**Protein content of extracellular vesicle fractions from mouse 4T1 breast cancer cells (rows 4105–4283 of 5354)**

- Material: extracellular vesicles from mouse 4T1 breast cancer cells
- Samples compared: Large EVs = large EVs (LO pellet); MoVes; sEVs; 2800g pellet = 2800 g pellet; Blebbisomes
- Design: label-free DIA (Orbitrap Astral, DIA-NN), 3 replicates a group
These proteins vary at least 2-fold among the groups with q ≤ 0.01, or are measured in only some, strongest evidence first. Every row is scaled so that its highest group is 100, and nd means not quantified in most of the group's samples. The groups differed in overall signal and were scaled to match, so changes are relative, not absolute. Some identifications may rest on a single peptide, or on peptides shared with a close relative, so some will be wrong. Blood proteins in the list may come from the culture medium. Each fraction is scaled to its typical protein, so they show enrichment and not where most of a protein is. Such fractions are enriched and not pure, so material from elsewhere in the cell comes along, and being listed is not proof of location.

| Gene name | Description | Large EVs | MoVes | sEVs | 2800g pellet | Blebbisomes |
| --- | --- | --- | --- | --- | --- | --- |
| Mkrn1 | E3 ubiquitin-protein ligase makorin-1 | 31 | 36 | 100 | nd | nd |
| Heatr3 | HEAT repeat-containing protein 3 | 100 | 27 | 70 | 39 | 75 |
| Golga5 | Golgin subfamily A member 5 | 42 | nd | 30 | 58 | 100 |
| Traf7 | E3 ubiquitin-protein ligase TRAF7 | 73 | 51 | 100 | 22 | 69 |
| Scrn2 | Secernin-2 | 100 | nd | 65 | 64 | 30 |
| Shtn1 | Shootin-1 | 100 | 63 | 35 | 65 | 50 |
| Mtor | Serine/threonine-protein kinase mTOR | 83 | 32 | 100 | 34 | 88 |
| Hpdl | 4-hydroxyphenylpyruvate dioxygenase-like protein | nd | 100 | nd | 18 | 22 |
| Kalrn | Kalirin | 17 | nd | 100 | nd | nd |
| Gga3 | ADP-ribosylation factor-binding protein GGA3 | 30 | 100 | 70 | 22 | 60 |
| Epb41l4a | Band 4.1-like protein 4A | 82 | 33 | 89 | 17 | 100 |
| Col3a1 | Collagen alpha-1(III) chain | 13 | 100 | 43 | 13 | 11 |
| Mpp7 | MAGUK p55 subfamily member 7 | 27 | 41 | 100 | 83 | 20 |
| Ttpal | Alpha-tocopherol transfer protein-like | 70 | 31 | 43 | 22 | 100 |
| Ten1 | CST complex subunit TEN1 | 100 | nd | 90 | 16 | nd |
| Map1lc3b | Microtubule-associated protein 1 light chain 3 beta | 25 | 88 | 89 | 32 | 100 |
| Ldhd | Probable D-lactate dehydrogenase, mitochondrial | 30 | 23 | 11 | 100 | 43 |
| B9d1 | B9 domain-containing protein 1 | 43 | 100 | 17 | 34 | 22 |
| Uba3 | NEDD8-activating enzyme E1 catalytic subunit | 100 | 20 | 73 | 83 | 41 |
| Elp3 | Elongator complex protein 3 | 100 | nd | 80 | 44 | 53 |
| Tlr6 | Toll-like receptor 6 | 56 | 73 | 100 | 75 | 29 |
| Chka | Choline kinase alpha | 94 | 29 | 100 | 46 | 46 |
| Fdx1 | Adrenodoxin, mitochondrial | nd | 100 | nd | nd | 27 |
| DSCC1 | Sister chromatid cohesion protein DCC1 | 63 | nd | 100 | 20 | 50 |
| Baz1a | Bromodomain adjacent to zinc finger domain protein 1A | 18 | 100 | 53 | 18 | 59 |
| Cstf2 | Cleavage stimulation factor subunit 2 | 100 | nd | 75 | 68 | 38 |
| Atp7a | Copper-transporting ATPase 1 | 57 | 33 | 100 | 49 | 45 |
| Smg5 | Nonsense-mediated mRNA decay factor SMG5 | 90 | nd | 41 | 23 | 100 |
| Rabggtb | Geranylgeranyl transferase type-2 subunit beta | 100 | 31 | 45 | 92 | 58 |
| Taf6l | TAF6-like RNA polymerase II p300/CBP-associated factor-associated factor 65 kDa subunit 6L | 31 | nd | 100 | 26 | 44 |
| Nutf2 | Nuclear transport factor 2 | 65 | 100 | 67 | 42 | 50 |
| Nbea | Neurobeachin | 95 | 25 | 57 | 100 | 73 |
| Fmr1 | Fragile X messenger ribonucleoprotein 1 | 100 | 27 | 55 | 93 | 68 |
| Fbp2 | Fructose-1,6-bisphosphatase isozyme 2 | 15 | nd | 100 | nd | 14 |
| Rplp1 | Large ribosomal subunit protein P1 | 67 | 12 | 24 | 100 | nd |
| Camk1 | Calcium/calmodulin-dependent protein kinase type 1 | 100 | 33 | 36 | 37 | 99 |
| Lilrb4a | Leukocyte immunoglobulin-like receptor subfamily B member 4A | 14 | nd | 100 | nd | nd |
| Kctd3 | BTB/POZ domain-containing protein KCTD3 | 63 | 100 | 61 | 31 | 73 |
| Mtmr2 | Phosphatidylinositol-3,5-bisphosphate 3-phosphatase MTMR2 | 89 | 43 | 100 | 48 | 63 |
| Cyld | Ubiquitin carboxyl-terminal hydrolase CYLD | 55 | 52 | 36 | 30 | 100 |
| Gbp1 | Guanylate-binding protein 1 | 62 | 100 | 27 | 58 | 19 |
| Stat5b | Signal transducer and activator of transcription 5B | 100 | 21 | 82 | 42 | 47 |
| Exosc8 | Exosome complex component RRP43 | 100 | nd | 78 | 93 | 39 |
| Tmprss4 | Transmembrane protease serine 4 | 61 | 17 | 62 | 100 | nd |
| Pex5 | Peroxisomal targeting signal 1 receptor | 61 | 63 | 36 | 100 | 88 |
| Slc49a4 | Solute carrier family 49 member 4 | 35 | 95 | 98 | 100 | 26 |
| Fbxl15 | F-box/LRR-repeat protein 15 | 69 | 100 | 86 | 39 | 28 |
| Ythdc1 | YTH domain-containing protein 1 | 42 | nd | 100 | 19 | 38 |
| Sumo2 | Small ubiquitin-related modifier 2 | 100 | 46 | 57 | 72 | 93 |
| Eno3 | Beta-enolase | 95 | 46 | 79 | 100 | 54 |
| Taf5 | Transcription initiation factor TFIID subunit 5 | 24 | nd | 100 | 31 | nd |
| Dagla | Diacylglycerol lipase-alpha | 79 | 51 | 29 | 100 | 80 |
| Dnajc21 | DnaJ homolog subfamily C member 21 | 24 | nd | 34 | nd | 100 |
| Trrap | Transformation/transcription domain-associated protein | 42 | nd | 100 | 36 | 44 |
| Mdp1 | Magnesium-dependent phosphatase 1 | 37 | 100 | 37 | 28 | 36 |
| Gmpr2 | GMP reductase 2 | 94 | 26 | 100 | 64 | 41 |
| Ccny | Cyclin-Y | 74 | 66 | 100 | 29 | 53 |
| Hspa1l | Heat shock 70 kDa protein 1-like | 36 | 100 | 89 | 32 | 57 |
| Atp8b1 | Phospholipid-transporting ATPase IC | 77 | 100 | 22 | 85 | 52 |
| Fbxo4 | F-box only protein 4 | 100 | 47 | 73 | 75 | 36 |
| Them6 | Protein THEM6 | 34 | 31 | nd | 64 | 100 |
| Tm7sf2 | Delta(14)-sterol reductase TM7SF2 | 22 | nd | nd | 100 | 48 |
| Letmd1 | LETM1 domain-containing protein 1 | 15 | 100 | nd | 31 | 93 |
| Dpp3 | Dipeptidyl peptidase 3 | 100 | 76 | 45 | 80 | 59 |
| Pdcd11 | Protein RRP5 homolog | 46 | nd | 100 | 32 | 65 |
| Fen1 | Flap endonuclease 1 | 81 | 29 | 100 | 39 | 74 |
| Tmem138 | Transmembrane protein 138 | 47 | 100 | 29 | 47 | 57 |
| Tatdn3 | Putative deoxyribonuclease TATDN3 | 100 | nd | 23 | 96 | nd |
| Nf1 | Neurofibromin | 98 | 29 | 100 | 46 | 68 |
| Dmac2 | Distal membrane-arm assembly complex protein 2 | 19 | 100 | nd | 72 | 68 |
| Usp7 | Ubiquitin carboxyl-terminal hydrolase 7 | 79 | 36 | 100 | 63 | 41 |
| Snrpb2 | U2 small nuclear ribonucleoprotein B'' | 94 | nd | 34 | 100 | 32 |
| Vps11 | Vacuolar protein sorting-associated protein 11 homolog | 43 | 100 | 37 | 35 | 51 |
| Pex11a | Peroxisomal membrane protein 11A | 25 | nd | nd | 100 | 61 |
| Nr3c1 | Glucocorticoid receptor | 100 | nd | 38 | nd | 100 |
| Mrm1 | rRNA methyltransferase 1, mitochondrial | 16 | 29 | nd | 51 | 100 |
| Sf3a2 | Splicing factor 3A subunit 2 | 100 | nd | 59 | 89 | 19 |
| Prss12 | Neurotrypsin | 51 | 44 | 100 | 53 | 21 |
| Naa20 | N-alpha-acetyltransferase 20 | 100 | 27 | 29 | 94 | 80 |
| Nt5c3b | 7-methylguanosine phosphate-specific 5'-nucleotidase | 81 | 27 | 100 | 43 | 43 |
| Creb1 | Cyclic AMP-responsive element-binding protein 1 | 85 | nd | 90 | 100 | 36 |
| Trappc6b | Trafficking protein particle complex subunit 6B | 100 | 32 | 62 | 74 | 84 |
| Arl15 | ADP-ribosylation factor-like protein 15 | 30 | 21 | 100 | 22 | 58 |
| Rraga | Ras-related GTP-binding protein A | 100 | 35 | 75 | 64 | 69 |
| Aven | Cell death regulator Aven | 59 | nd | 31 | 100 | nd |
| Lrrfip2 | Leucine-rich repeat flightless-interacting protein 2 | 92 | 40 | 32 | 100 | 87 |
| Ppid | Peptidyl-prolyl cis-trans isomerase D | 100 | 50 | 54 | 71 | 46 |
| Emg1 | Ribosomal RNA small subunit methyltransferase NEP1 | 71 | nd | 100 | 37 | 15 |
| Dock8 | Dedicator of cytokinesis protein 8 | 88 | 70 | 58 | 29 | 100 |
| Mapkapk2 | MAP kinase-activated protein kinase 2 | 83 | nd | 84 | 33 | 100 |
| Macf1 | Microtubule-actin cross-linking factor 1, isoforms 1/2/3/4 | 100 | 49 | 47 | 84 | 91 |
| Dcaf13 | DDB1- and CUL4-associated factor 13 | 34 | nd | 100 | 42 | nd |
| Pcnx3 | Pecanex-like protein 3 | 94 | 86 | 33 | 81 | 100 |
| Tab1 | TGF-beta-activated kinase 1 and MAP3K7-binding protein 1 | 100 | nd | 100 | 41 | 59 |
| Hgh1 | Protein HGH1 homolog | 76 | 11 | 51 | 21 | 100 |
| Pkn2 | Serine/threonine-protein kinase N2 | 80 | 56 | 100 | 42 | 87 |
| Cenpq | Centromere protein Q | 21 | nd | 100 | 55 | nd |
| Mpo | Myeloperoxidase | nd | 22 | 100 | 16 | nd |
| Pdcd10 | Programmed cell death protein 10 | 74 | 50 | 91 | 100 | 46 |
| Tead1 | Transcriptional enhancer factor TEF-1 | 59 | nd | 100 | 20 | nd |
| Dsp | Desmoplakin | 54 | 100 | 22 | 34 | 75 |
| Arrb1 | Beta-arrestin-1 | 23 | nd | 100 | nd | 70 |
| Mboat1 | Membrane-bound glycerophospholipid O-acyltransferase 1 | 32 | 27 | nd | 100 | 55 |
| Nup153 | Nuclear pore complex protein Nup153 | 45 | 100 | 42 | 51 | 16 |
| Nup43 | Nucleoporin Nup43 | 54 | nd | 100 | 50 | 31 |
| Arih2 | E3 ubiquitin-protein ligase ARIH2 | 69 | nd | 100 | 30 | 75 |
| Washc1 | WASH complex subunit 1 | 77 | 32 | 70 | 75 | 100 |
| Heatr6 | HEAT repeat-containing protein 6 | 100 | nd | 59 | 33 | 100 |
| Fhl3 | Four and a half LIM domains protein 3 | 85 | 35 | 100 | 56 | 91 |
| Med8 | Mediator of RNA polymerase II transcription subunit 8 | 31 | nd | 100 | 37 | 17 |
| Setd6 | N-lysine methyltransferase SETD6 | 62 | 40 | 100 | 26 | 22 |
| Susd6 | Sushi domain-containing protein 6 | nd | 34 | 100 | nd | 26 |
| Tmem39b | Transmembrane protein 39B | 20 | 69 | nd | 34 | 100 |
| Fntb | Protein farnesyltransferase subunit beta | 93 | 24 | 48 | 100 | 58 |
| Nacc1 | Nucleus accumbens-associated protein 1 | 51 | nd | 100 | nd | 40 |
| Cbx1 | Chromobox protein homolog 1 | 96 | nd | 84 | 100 | 22 |
| Orc3 | Origin recognition complex subunit 3 | 29 | 15 | 100 | 26 | 98 |
| Gnai3 | Guanine nucleotide-binding protein G(i) subunit alpha-3 | 77 | 53 | 100 | 65 | 44 |
| Fry | Protein furry homolog | 73 | nd | 100 | 44 | 35 |
| Plpp1 | Phospholipid phosphatase 1 | 46 | 100 | 45 | 98 | 27 |
| Rhbdf2 | Inactive rhomboid protein 2 | 70 | 100 | 90 | 65 | 44 |
| Enkd1 | Enkurin domain-containing protein 1 | nd | nd | 100 | nd | 24 |
| Chic2 | Cysteine-rich hydrophobic domain-containing protein 2 | 39 | 100 | 48 | 50 | 50 |
| Osgep | tRNA N6-adenosine threonylcarbamoyltransferase | 98 | nd | 87 | 100 | 36 |
| Tulp3 | Tubby-related protein 3 | 23 | nd | 100 | nd | 98 |
| Adgre5 | Adhesion G protein-coupled receptor E5 | 39 | 52 | 100 | 53 | 34 |
| Smap2 | Stromal membrane-associated protein 2 | 78 | 43 | 100 | 40 | 84 |
| Rufy1 | RUN and FYVE domain-containing protein 1 | 60 | nd | 48 | 29 | 100 |
| Lrrc7 | Leucine-rich repeat-containing protein 7 | 56 | nd | 100 | 85 | 31 |
| Isy1 | Pre-mRNA-splicing factor ISY1 homolog | 69 | 36 | 91 | 100 | 38 |
| Eif1 | Eukaryotic translation initiation factor 1 | 69 | 36 | 77 | 48 | 100 |
| Cog6 | Conserved oligomeric Golgi complex subunit 6 | 100 | nd | 73 | 31 | 57 |
| Coro1b | Coronin-1B | 100 | 71 | 47 | 47 | 53 |
| Mapk13 | Mitogen-activated protein kinase 13 | 69 | 55 | 100 | 37 | 41 |
| Mvk | Mevalonate kinase | 76 | 27 | 46 | 53 | 100 |
| Ppp2r2d | Serine/threonine-protein phosphatase 2A 55 kDa regulatory subunit B delta isoform | 100 | nd | 69 | 74 | 35 |
| Atg7 | Ubiquitin-like modifier-activating enzyme ATG7 | 100 | 20 | 70 | 40 | 43 |
| Taok2 | Serine/threonine-protein kinase TAO2 | 46 | nd | 100 | nd | 28 |
| Osbpl3 | Oxysterol-binding protein-related protein 3 | 100 | 92 | 68 | 35 | 83 |
| Mrpl52 | Large ribosomal subunit protein mL52 | 16 | 100 | 17 | 24 | 32 |
| Oxsr1 | Serine/threonine-protein kinase OSR1 | 100 | 71 | 89 | 46 | 75 |
| Prkci | Protein kinase C iota type | 91 | 50 | 56 | 25 | 100 |
| Ino80 | Chromatin-remodeling ATPase INO80 | 24 | nd | 100 | 17 | nd |
| Mmaa | Methylmalonic aciduria type A homolog, mitochondrial | 22 | 47 | nd | 31 | 100 |
| Tnk2 | Activated CDC42 kinase 1 | 76 | nd | 100 | 25 | 44 |
| Fam241b | Protein FAM241B | 37 | 32 | 33 | 100 | 35 |
| Slc2a9 | Solute carrier family 2, facilitated glucose transporter member 9 | 53 | nd | 100 | 52 | 20 |
| Slc20a1 | Sodium-dependent phosphate transporter 1 | 44 | 57 | 100 | 41 | 93 |
| Nploc4 | Nuclear protein localization protein 4 homolog | 100 | 21 | 62 | 70 | 62 |
| Nrdc | Nardilysin | 91 | 63 | 45 | 100 | 57 |
| Rangap1 | Ran GTPase-activating protein 1 | 95 | 46 | 64 | 88 | 100 |
| H2ac20 | Histone H2A type 2-C | 16 | nd | 100 | nd | 25 |
| Ddx31 | ATP-dependent DNA helicase DDX31 | 49 | nd | 100 | 24 | 47 |
| Mmp15 | Matrix metalloproteinase-15 | 39 | 35 | 50 | 65 | 100 |
| Stk3 | Serine/threonine-protein kinase 3 | 100 | 47 | 97 | 43 | 70 |
| Trappc5 | Trafficking protein particle complex subunit 5 | 100 | nd | 35 | 92 | 100 |
| Kynu | Kynureninase | 28 | nd | 100 | nd | nd |
| Pwp2 | Periodic tryptophan protein 2 homolog | 32 | nd | 100 | 52 | 43 |
| Limd1 | LIM domain-containing protein 1 | 22 | nd | 44 | nd | 100 |
| Sf3b5 | Splicing factor 3B subunit 5 | 98 | 28 | 81 | 100 | 77 |
| Hook2 | Protein Hook homolog 2 | 100 | nd | 33 | 54 | 60 |
| Aasdhppt | L-aminoadipate-semialdehyde dehydrogenase-phosphopantetheinyl transferase | 68 | 42 | 40 | 31 | 100 |
| Mpv17 | Mitochondrial inner membrane protein Mpv17 | 23 | 77 | nd | 52 | 100 |
| Sympk | Symplekin | 50 | nd | 69 | 29 | 100 |
| Commd4 | COMM domain-containing protein 4 | 90 | nd | 34 | 100 | 73 |
| Ccdc102a | Coiled-coil domain-containing protein 102A | 100 | nd | 28 | 68 | 22 |
| Nifk | MKI67 FHA domain-interacting nucleolar phosphoprotein | 28 | nd | 100 | 96 | 45 |
| Eps8l2 | Epidermal growth factor receptor kinase substrate 8-like protein 2 | 100 | 41 | 79 | 57 | 45 |
| Mical3 | [F-actin]-monooxygenase MICAL3 | 39 | 57 | 27 | 52 | 100 |
| Marveld3 | MARVEL domain-containing protein 3 | 30 | 100 | 92 | 57 | 25 |
| Stxbp5 | Syntaxin-binding protein 5 | 100 | 40 | 36 | 74 | 56 |
| Pi4k2b | Phosphatidylinositol 4-kinase type 2-beta | 80 | 43 | 93 | 100 | 73 |
| Kdm6a | Lysine-specific demethylase 6A | 39 | 100 | 16 | 20 | nd |
| Cwf19l1 | CWF19-like protein 1 | 96 | 38 | 100 | 46 | 37 |
| Incenp | Inner centromere protein | 84 | 91 | 23 | 42 | 100 |
| Gltp | Glycolipid transfer protein | 61 | 50 | 32 | 38 | 100 |
| Carnmt1 | Carnosine N-methyltransferase | 100 | 32 | 35 | 61 | 49 |
| Cblc | E3 ubiquitin-protein ligase CBL-C | 24 | nd | 100 | nd | nd |
| Trmt44 | Probable tRNA (uracil-O(2)-)-methyltransferase | 100 | nd | 69 | 25 | 49 |